# Phospholipid species in mouse KPC pancreatic cancer cell lines of epithelial, mixed, mesenchymal and Zeb1-knockout phenotype

KPC cell lines come from pancreatic tumours of mice engineered to carry oncogenic Kras and mutant Trp53 in the pancreas. The lines differ in where they sit on the epithelial–mesenchymal spectrum, and the knockout lines come from KPC mice that also lack the EMT transcription factor Zeb1. Zeb1 drives epithelial–mesenchymal transition and is linked to sensitivity to ferroptosis, a form of cell death driven by peroxidation of phospholipids that carry polyunsaturated fatty acids. Phosphatidylcholine, phosphatidylethanolamine, phosphatidylinositol and their lyso forms were measured by targeted UPLC-MS/MS in cultured cells.

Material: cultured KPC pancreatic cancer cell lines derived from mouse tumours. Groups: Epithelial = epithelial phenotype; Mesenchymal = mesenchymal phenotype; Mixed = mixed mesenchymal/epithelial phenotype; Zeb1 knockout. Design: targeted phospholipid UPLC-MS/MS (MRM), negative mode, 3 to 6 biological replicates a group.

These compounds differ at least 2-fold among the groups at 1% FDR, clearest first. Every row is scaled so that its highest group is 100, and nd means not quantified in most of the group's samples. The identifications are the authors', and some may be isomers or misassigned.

| compound | Epithelial | Mesenchymal | Mixed | Zeb1 knockout |
| --- | --- | --- | --- | --- |
| PE 18:0_22:5 | 13 | 100 | 51 | 16 |
| PE 18:0_22:6 | 23 | 100 | 54 | 16 |
| LPE 22:5 | 17 | 100 | 60 | 37 |
| PE 18:2_22:5 | 21 | 100 | 43 | 22 |
| PE 18:1_22:5 | 27 | 100 | 43 | 28 |
| PE 18:0_22:4 | 20 | 100 | 41 | 34 |
| LPC 16:0 | 100 | 38 | 51 | 73 |
| PI 18:1_20:5 | 52 | 100 | 53 | 30 |
| LPC 22:6 | 40 | 100 | 14 | 87 |
| PE 18:1_22:4 | 21 | 100 | 36 | 30 |
| PE 18:1_22:6 | 44 | 100 | 51 | 25 |
| PE 16:1_22:5 | 29 | 100 | 34 | 25 |
| LPC 14:0 | 100 | 38 | 45 | 69 |
| PI 16:0_22:2 | 99 | 25 | 100 | 31 |
| PE 16:0/16:0 | 38 | 100 | 47 | 41 |
| PI 14:0_18:1 | 80 | 27 | 38 | 100 |
| PI 16:0_18:1 | 100 | 29 | 53 | 66 |
| LPI 18:1 | 100 | 30 | 93 | 96 |
| PI 16:0_22:6 | 100 | 39 | 44 | 70 |
| PE 16:1_22:4 | 35 | 100 | 30 | 30 |
| PI 18:1_20:4 | 48 | 100 | 57 | 36 |
| PC 18:0_22:6 | 32 | 100 | 55 | 51 |
| LPC 16:1 | 100 | 45 | 54 | 71 |
| LPC 22:5 | 63 | 67 | 30 | 100 |
| PI 18:1_20:1 | 99 | 37 | 72 | 100 |
| PC 18:1_20:1 | 100 | 45 | 87 | 76 |
| LPE 22:6 | 40 | 100 | 54 | 87 |
| PE 18:1_20:1 | 100 | 41 | 71 | 77 |
| PC 18:0_22:5 | 43 | 100 | 71 | 72 |
| PC 18:2_22:5 | 45 | 100 | 58 | 96 |

The mesenchymal lines stand out for phosphatidylethanolamines carrying very-long polyunsaturated chains (22:4, 22:5, 22:6), which are mostly lowest in the epithelial and Zeb1-knockout lines. Saturated and monounsaturated lysophosphatidylcholines and PI 16:0_18:1 are instead highest in the epithelial lines. Values are each species' share of its phospholipid class, not absolute amounts. The replicates are repeat measurements of just two lines per phenotype (three for the knockout), and the Zeb1-knockout lines come from separate tumours rather than being isogenic edits, so line-to-line differences contribute to the pattern.